Proteome of Apc-null mouse colon epithelial cell lines carrying different endogenous Kras mutations (1 to 112 of 449)

These are cultured colon epithelial cell lines from C57BL/6 mice that lack Apc and carry one oncogenic Kras allele, a model of early adenoma. A line carrying Kras G12D was converted by CRISPR knock-in editing and single-cell cloning into lines carrying G12V, G12R or G13D, and a G12C line was profiled alongside them. KRAS is a GTPase that switches growth signalling on, and its common colorectal cancer mutations differ in how they engage downstream pathways such as MAPK and mTORC1. Whole-cell proteomes were compared across the alleles under the same culture conditions.

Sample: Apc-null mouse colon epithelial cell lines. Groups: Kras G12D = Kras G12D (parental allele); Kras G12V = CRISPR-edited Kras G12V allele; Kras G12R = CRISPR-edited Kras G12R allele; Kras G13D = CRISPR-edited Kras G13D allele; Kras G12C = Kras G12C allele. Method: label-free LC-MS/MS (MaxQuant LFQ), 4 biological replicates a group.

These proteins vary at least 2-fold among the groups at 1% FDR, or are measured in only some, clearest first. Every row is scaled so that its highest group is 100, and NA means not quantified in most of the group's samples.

Vim (Vimentin): Kras G12D = 18, Kras G12V = 100, Kras G12R = 28, Kras G13D = <1, Kras G12C = 79; Spp1 (Osteopontin): Kras G12D = NA, Kras G12V = 100, Kras G12R = <1, Kras G13D = 8, Kras G12C = NA; Serpinb2 (Plasminogen activator inhibitor 2, macrophage): Kras G12D = 10, Kras G12V = 100, Kras G12R = <1, Kras G13D = <1, Kras G12C = <1; Ckb (Creatine kinase B-type): Kras G12D = 11, Kras G12V = 100, Kras G12R = 38, Kras G13D = 66, Kras G12C = 25; Cwh43 (PGAP2-interacting protein): Kras G12D = 5, Kras G12V = 5, Kras G12R = 4, Kras G13D = 100, Kras G12C = 4; Bcl2l15 (Bcl-2-like protein 15): Kras G12D = 10, Kras G12V = 100, Kras G12R = 9, Kras G13D = 2, Kras G12C = 6; Pls1 (Plastin-1): Kras G12D = 75, Kras G12V = 13, Kras G12R = 74, Kras G13D = 100, Kras G12C = 59; Gap43 (Neuromodulin): Kras G12D = 71, Kras G12V = 2, Kras G12R = 45, Kras G13D = 100, Kras G12C = 21; Krt19 (Keratin, type I cytoskeletal 19): Kras G12D = 100, Kras G12V = 25, Kras G12R = 71, Kras G13D = 96, Kras G12C = 67; Eno3 (Beta-enolase): Kras G12D = 24, Kras G12V = 100, Kras G12R = 16, Kras G13D = 10, Kras G12C = 36; Tubb2b (Tubulin beta-2B chain): Kras G12D = 100, Kras G12V = 4, Kras G12R = 64, Kras G13D = 62, Kras G12C = 63; Igf2bp3 (Insulin-like growth factor 2 mRNA-binding protein 3): Kras G12D = 67, Kras G12V = 13, Kras G12R = 100, Kras G13D = 50, Kras G12C = 62; Hsd17b11 (Estradiol 17-beta-dehydrogenase 11): Kras G12D = 12, Kras G12V = 8, Kras G12R = 21, Kras G13D = 100, Kras G12C = 73; Tns4 (Tensin-4): Kras G12D = 14, Kras G12V = 100, Kras G12R = 71, Kras G13D = 83, Kras G12C = 31; Xrcc5 (X-ray repair cross-complementing protein 5): Kras G12D = 10, Kras G12V = 84, Kras G12R = 70, Kras G13D = 100, Kras G12C = 69; Dock5 (Dedicator of cytokinesis protein 5): Kras G12D = 33, Kras G12V = 80, Kras G12R = 43, Kras G13D = 4, Kras G12C = 100; Samd9l (Sterile alpha motif domain-containing protein 9-like): Kras G12D = 24, Kras G12V = 12, Kras G12R = 54, Kras G13D = 72, Kras G12C = 100; Aldh1a1/Aldh1a7 (Aldehyde dehydrogenase 1A1): Kras G12D = 10, Kras G12V = 100, Kras G12R = 20, Kras G13D = 5, Kras G12C = 19.
Rdh10 (Retinol dehydrogenase 10): Kras G12D = 18, Kras G12V = 26, Kras G12R = 49, Kras G13D = 100, Kras G12C = 58; Prom1 (Prominin-1): Kras G12D = 25, Kras G12V = 18, Kras G12R = 55, Kras G13D = 100, Kras G12C = 36; Gusb (Beta-glucuronidase): Kras G12D = 37, Kras G12V = 11, Kras G12R = 54, Kras G13D = 100, Kras G12C = 30; Hmgcs1 (Hydroxymethylglutaryl-CoA synthase, cytoplasmic): Kras G12D = 30, Kras G12V = 100, Kras G12R = 15, Kras G13D = 15, Kras G12C = 9; Tubb3 (Tubulin beta-3 chain): Kras G12D = 79, Kras G12V = 100, Kras G12R = 40, Kras G13D = 17, Kras G12C = 70; Cavin3 (Caveolae-associated protein 3): Kras G12D = 100, Kras G12V = 18, Kras G12R = 37, Kras G13D = 33, Kras G12C = 58; Myh14 (Myosin-14): Kras G12D = 48, Kras G12V = 34, Kras G12R = 31, Kras G13D = 100, Kras G12C = 21; Thbd (Thrombomodulin): Kras G12D = 11, Kras G12V = 100, Kras G12R = 4, Kras G13D = NA, Kras G12C = NA; Aldh2 (Aldehyde dehydrogenase, mitochondrial): Kras G12D = 44, Kras G12V = 30, Kras G12R = 91, Kras G13D = 100, Kras G12C = 58; Sh3kbp1 (SH3 domain-containing kinase-binding protein 1): Kras G12D = 71, Kras G12V = 100, Kras G12R = 37, Kras G13D = 14, Kras G12C = 35; Lima1 (LIM domain and actin-binding protein 1): Kras G12D = 83, Kras G12V = 22, Kras G12R = 70, Kras G13D = 100, Kras G12C = 41; F3 (Tissue factor): Kras G12D = 54, Kras G12V = 8, Kras G12R = 72, Kras G13D = 9, Kras G12C = 100; Dhcr24 (Delta(24)-sterol reductase): Kras G12D = 42, Kras G12V = 100, Kras G12R = 28, Kras G13D = 34, Kras G12C = 24; Mcam (Cell surface glycoprotein MUC18): Kras G12D = 100, Kras G12V = 18, Kras G12R = 4, Kras G13D = 10, Kras G12C = 9; Rassf6 (Ras association domain-containing protein 6): Kras G12D = 9, Kras G12V = 11, Kras G12R = 10, Kras G13D = 11, Kras G12C = 100; Apobr (Apolipoprotein B receptor): Kras G12D = 46, Kras G12V = 100, Kras G12R = 18, Kras G13D = 39, Kras G12C = 11; Anxa2 (Annexin A2): Kras G12D = 100, Kras G12V = 39, Kras G12R = 72, Kras G13D = 67, Kras G12C = 70; Pdlim2 (PDZ and LIM domain protein 2): Kras G12D = 12, Kras G12V = 100, Kras G12R = 23, Kras G13D = 6, Kras G12C = 10.
Nes (Nestin): Kras G12D = 44, Kras G12V = 100, Kras G12R = 39, Kras G13D = 26, Kras G12C = 50; Hspg2 (Basement membrane-specific heparan sulfate proteoglycan core protein): Kras G12D = 32, Kras G12V = 100, Kras G12R = 13, Kras G13D = 25, Kras G12C = 46; Usp24 (Ubiquitin carboxyl-terminal hydrolase 24): Kras G12D = 63, Kras G12V = 100, Kras G12R = 42, Kras G13D = 54, Kras G12C = 19; Dbn1 (Drebrin): Kras G12D = 100, Kras G12V = 7, Kras G12R = 51, Kras G13D = 38, Kras G12C = 30; Serf2/Serf1 (Small EDRK-rich factor 2): Kras G12D = NA, Kras G12V = 100, Kras G12R = 30, Kras G13D = 48, Kras G12C = 5; Dhtkd1 (2-oxoadipate dehydrogenase complex component E1): Kras G12D = 100, Kras G12V = 84, Kras G12R = 8, Kras G13D = 8, Kras G12C = 20; Gpa33 (Cell surface A33 antigen): Kras G12D = 87, Kras G12V = 99, Kras G12R = 22, Kras G13D = 100, Kras G12C = 60; Mvd (Diphosphomevalonate decarboxylase): Kras G12D = 38, Kras G12V = 100, Kras G12R = 26, Kras G13D = 23, Kras G12C = 22; Pdlim1 (PDZ and LIM domain protein 1): Kras G12D = 100, Kras G12V = 32, Kras G12R = 45, Kras G13D = 35, Kras G12C = 66; Pno1 (RNA-binding protein PNO1): Kras G12D = 46, Kras G12V = 100, Kras G12R = 35, Kras G13D = 31, Kras G12C = 13; Acat2 (Acetyl-CoA acetyltransferase, cytosolic): Kras G12D = 33, Kras G12V = 100, Kras G12R = 30, Kras G13D = 24, Kras G12C = 24; Sult2b1 (Sulfotransferase 2B1): Kras G12D = 100, Kras G12V = 16, Kras G12R = 24, Kras G13D = 59, Kras G12C = 32; Ncam1 (Neural cell adhesion molecule 1): Kras G12D = 100, Kras G12V = 65, Kras G12R = 18, Kras G13D = 8, Kras G12C = 46; Ptgs1 (Prostaglandin G/H synthase 1): Kras G12D = 95, Kras G12V = 17, Kras G12R = 64, Kras G13D = 100, Kras G12C = 90; P4ha1 (Prolyl 4-hydroxylase subunit alpha-1): Kras G12D = 33, Kras G12V = 36, Kras G12R = 87, Kras G13D = 75, Kras G12C = 100; Palld (Palladin): Kras G12D = 100, Kras G12V = 9, Kras G12R = 56, Kras G13D = 26, Kras G12C = 56; Asns (Asparagine synthetase [glutamine-hydrolyzing]): Kras G12D = 59, Kras G12V = 100, Kras G12R = 37, Kras G13D = 35, Kras G12C = 34; Atr (Serine/threonine-protein kinase ATR): Kras G12D = 66, Kras G12V = 20, Kras G12R = 43, Kras G13D = 5, Kras G12C = 100.
Clu (Clusterin): Kras G12D = 100, Kras G12V = 19, Kras G12R = 87, Kras G13D = 88, Kras G12C = 70; Cdc42ep5 (Cdc42 effector protein 5): Kras G12D = 88, Kras G12V = 20, Kras G12R = 99, Kras G13D = 97, Kras G12C = 100; Nsdhl (Sterol-4-alpha-carboxylate 3-dehydrogenase, decarboxylating): Kras G12D = 51, Kras G12V = 100, Kras G12R = 27, Kras G13D = 30, Kras G12C = 15; Ank3 (Ankyrin-3): Kras G12D = NA, Kras G12V = 100, Kras G12R = 12, Kras G13D = 15, Kras G12C = NA; Ociad1 (OCIA domain-containing protein 1): Kras G12D = 41, Kras G12V = 32, Kras G12R = 69, Kras G13D = 100, Kras G12C = 66; Tbc1d25 (TBC1 domain family member 25): Kras G12D = 100, Kras G12V = 8, Kras G12R = 38, Kras G13D = 11, Kras G12C = 50; Pof1b (Protein POF1B): Kras G12D = 100, Kras G12V = 20, Kras G12R = 45, Kras G13D = 97, Kras G12C = 48; Pgpep1 (Pyroglutamyl-peptidase 1): Kras G12D = 43, Kras G12V = 100, Kras G12R = 10, Kras G13D = 16, Kras G12C = 13; Serpine1 (Plasminogen activator inhibitor 1): Kras G12D = 100, Kras G12V = 74, Kras G12R = 50, Kras G13D = 14, Kras G12C = 96; Ccz1 (Vacuolar fusion protein CCZ1 homolog): Kras G12D = 8, Kras G12V = 10, Kras G12R = NA, Kras G13D = NA, Kras G12C = 100; Tmed5 (Transmembrane emp24 domain-containing protein 5): Kras G12D = 96, Kras G12V = 75, Kras G12R = 86, Kras G13D = 100, Kras G12C = 11; Tecpr1 (Tectonin beta-propeller repeat-containing protein 1): Kras G12D = 43, Kras G12V = 29, Kras G12R = 41, Kras G13D = 100, Kras G12C = 31; Ccn1 (CCN family member 1): Kras G12D = 72, Kras G12V = 23, Kras G12R = 92, Kras G13D = 28, Kras G12C = 100; Nudcd3 (NudC domain-containing protein 3): Kras G12D = 100, Kras G12V = 92, Kras G12R = 83, Kras G13D = 79, Kras G12C = 29; Dnaaf5 (Dynein axonemal assembly factor 5): Kras G12D = 37, Kras G12V = 39, Kras G12R = 65, Kras G13D = 100, Kras G12C = 59; S100a13 (Protein S100-A13): Kras G12D = 24, Kras G12V = 12, Kras G12R = 34, Kras G13D = 35, Kras G12C = 100; Mthfd2 (Bifunctional methylenetetrahydrofolate dehydrogenase/cyclohydrolase, mitochondrial): Kras G12D = 53, Kras G12V = 100, Kras G12R = 44, Kras G13D = 34, Kras G12C = 32; Ly6c1/Ly6c2 (Lymphocyte antigen 6C1): Kras G12D = 21, Kras G12V = 12, Kras G12R = 27, Kras G13D = 100, Kras G12C = 14.
Map4 (Microtubule-associated protein 4): Kras G12D = 100, Kras G12V = 41, Kras G12R = 84, Kras G13D = 90, Kras G12C = 92; Alg5 (Dolichyl-phosphate beta-glucosyltransferase): Kras G12D = 46, Kras G12V = 24, Kras G12R = 71, Kras G13D = 64, Kras G12C = 100; Mvk (Mevalonate kinase): Kras G12D = 25, Kras G12V = 100, Kras G12R = 20, Kras G13D = 31, Kras G12C = 16; Psph (Phosphoserine phosphatase): Kras G12D = 38, Kras G12V = 100, Kras G12R = 34, Kras G13D = 49, Kras G12C = 45; Sgf29 (SAGA-associated factor 29): Kras G12D = NA, Kras G12V = 100, Kras G12R = NA, Kras G13D = NA, Kras G12C = 10; Znf512 (Zinc finger protein 512): Kras G12D = 34, Kras G12V = 30, Kras G12R = 59, Kras G13D = 100, Kras G12C = 61; Nrp1 (Neuropilin-1): Kras G12D = 100, Kras G12V = 27, Kras G12R = 33, Kras G13D = 34, Kras G12C = 61; Acsl1 (Long-chain-fatty-acid--CoA ligase 1): Kras G12D = 100, Kras G12V = 27, Kras G12R = 39, Kras G13D = 53, Kras G12C = 55; Dok1 (Docking protein 1): Kras G12D = 37, Kras G12V = 100, Kras G12R = 34, Kras G13D = 22, Kras G12C = 44; Crip2 (Cysteine-rich protein 2): Kras G12D = 80, Kras G12V = 100, Kras G12R = 20, Kras G13D = 35, Kras G12C = 20; Cbr1 (Carbonyl reductase [NADPH] 1): Kras G12D = 23, Kras G12V = NA, Kras G12R = 87, Kras G13D = 100, Kras G12C = 64; Fscn1 (Fascin): Kras G12D = 92, Kras G12V = 91, Kras G12R = 43, Kras G13D = 76, Kras G12C = 100; Ak4 (Adenylate kinase 4, mitochondrial): Kras G12D = 31, Kras G12V = 54, Kras G12R = 100, Kras G13D = 76, Kras G12C = 80; Gpt2 (Alanine aminotransferase 2): Kras G12D = 44, Kras G12V = 100, Kras G12R = 16, Kras G13D = 13, Kras G12C = 15; Podxl (Podocalyxin): Kras G12D = 100, Kras G12V = 58, Kras G12R = 45, Kras G13D = 44, Kras G12C = 27; Gpatch8 (G patch domain-containing protein 8): Kras G12D = 35, Kras G12V = 29, Kras G12R = 31, Kras G13D = 21, Kras G12C = 100; Lypla2 (Acyl-protein thioesterase 2): Kras G12D = 100, Kras G12V = 89, Kras G12R = 78, Kras G13D = 75, Kras G12C = 29; Lss (Lanosterol synthase): Kras G12D = 34, Kras G12V = 100, Kras G12R = 32, Kras G13D = 38, Kras G12C = 19.
Dbt (Lipoamide acyltransferase component of branched-chain alpha-keto acid dehydrogenase complex, mitochondrial): Kras G12D = 27, Kras G12V = 45, Kras G12R = 100, Kras G13D = 27, Kras G12C = 61; Hebp1 (Heme-binding protein 1): Kras G12D = 24, Kras G12V = NA, Kras G12R = 100, Kras G13D = 81, Kras G12C = 70; Hspa1b/Hspa1a (Heat shock 70 kDa protein 1B): Kras G12D = 58, Kras G12V = 100, Kras G12R = 33, Kras G13D = 28, Kras G12C = 36; Sdcbp2 (Syntenin-2): Kras G12D = 46, Kras G12V = 100, Kras G12R = 40, Kras G13D = 20, Kras G12C = 38; Bid (BH3-interacting domain death agonist): Kras G12D = 31, Kras G12V = 100, Kras G12R = 49, Kras G13D = 51, Kras G12C = 48; Stom (Stomatin): Kras G12D = 92, Kras G12V = 100, Kras G12R = 30, Kras G13D = 39, Kras G12C = 28; Trim24 (Transcription intermediary factor 1-alpha): Kras G12D = 16, Kras G12V = 48, Kras G12R = 45, Kras G13D = 100, Kras G12C = NA; Gcat (2-amino-3-ketobutyrate coenzyme A ligase, mitochondrial): Kras G12D = 35, Kras G12V = 100, Kras G12R = 25, Kras G13D = 39, Kras G12C = 19; Epm2aip1 (EPM2A-interacting protein 1): Kras G12D = 57, Kras G12V = 25, Kras G12R = 93, Kras G13D = 92, Kras G12C = 100; Myg1 (MYG1 exonuclease): Kras G12D = 41, Kras G12V = 100, Kras G12R = 66, Kras G13D = 76, Kras G12C = 42; Aldh18a1 (Delta-1-pyrroline-5-carboxylate synthase): Kras G12D = 76, Kras G12V = 100, Kras G12R = 57, Kras G13D = 46, Kras G12C = 45; Stra6 (Receptor for retinol uptake STRA6): Kras G12D = 32, Kras G12V = 59, Kras G12R = 43, Kras G13D = 40, Kras G12C = 100; Hip1r (Huntingtin-interacting protein 1-related protein): Kras G12D = 100, Kras G12V = 36, Kras G12R = 52, Kras G13D = 67, Kras G12C = 43; Ptgs2 (Prostaglandin G/H synthase 2): Kras G12D = 86, Kras G12V = 32, Kras G12R = 100, Kras G13D = 59, Kras G12C = 73; Krit1 (Krev interaction trapped protein 1): Kras G12D = 99, Kras G12V = 78, Kras G12R = 100, Kras G13D = 18, Kras G12C = 88; Pck2 (Phosphoenolpyruvate carboxykinase [GTP], mitochondrial): Kras G12D = 50, Kras G12V = 100, Kras G12R = 30, Kras G13D = 45, Kras G12C = 23; Cotl1 (Coactosin-like protein): Kras G12D = 100, Kras G12V = 21, Kras G12R = 26, Kras G13D = 23, Kras G12C = 47; Kdsr (3-ketodihydrosphingosine reductase): Kras G12D = 41, Kras G12V = 61, Kras G12R = 45, Kras G13D = 100, Kras G12C = 33.
Padi4 (Protein-arginine deiminase type-4): Kras G12D = 88, Kras G12V = 39, Kras G12R = 82, Kras G13D = 100, Kras G12C = 34; Slc38a2 (Sodium-coupled neutral amino acid symporter 2): Kras G12D = 80, Kras G12V = 100, Kras G12R = 56, Kras G13D = 48, Kras G12C = 44; Nedd4 (E3 ubiquitin-protein ligase NEDD4): Kras G12D = 83, Kras G12V = 45, Kras G12R = 89, Kras G13D = 84, Kras G12C = 100; Rigi (Antiviral innate immune response receptor RIG-I): Kras G12D = 52, Kras G12V = 24, Kras G12R = 100, Kras G13D = 69, Kras G12C = 88.

The cholesterol-synthesis enzymes HMG-CoA synthase 1 (Hmgcs1) and delta(24)-sterol reductase (Dhcr24) peak in the G12V cells, in line with stronger SREBP-driven sterol synthesis in that allele. Some of the largest differences involve cell-state markers, such as vimentin, which is barely detected in the G13D line, and osteopontin, which is measured almost only in G12V. Each edited allele comes from separately derived clones, so part of the variation may reflect clonal drift rather than the Kras mutation itself.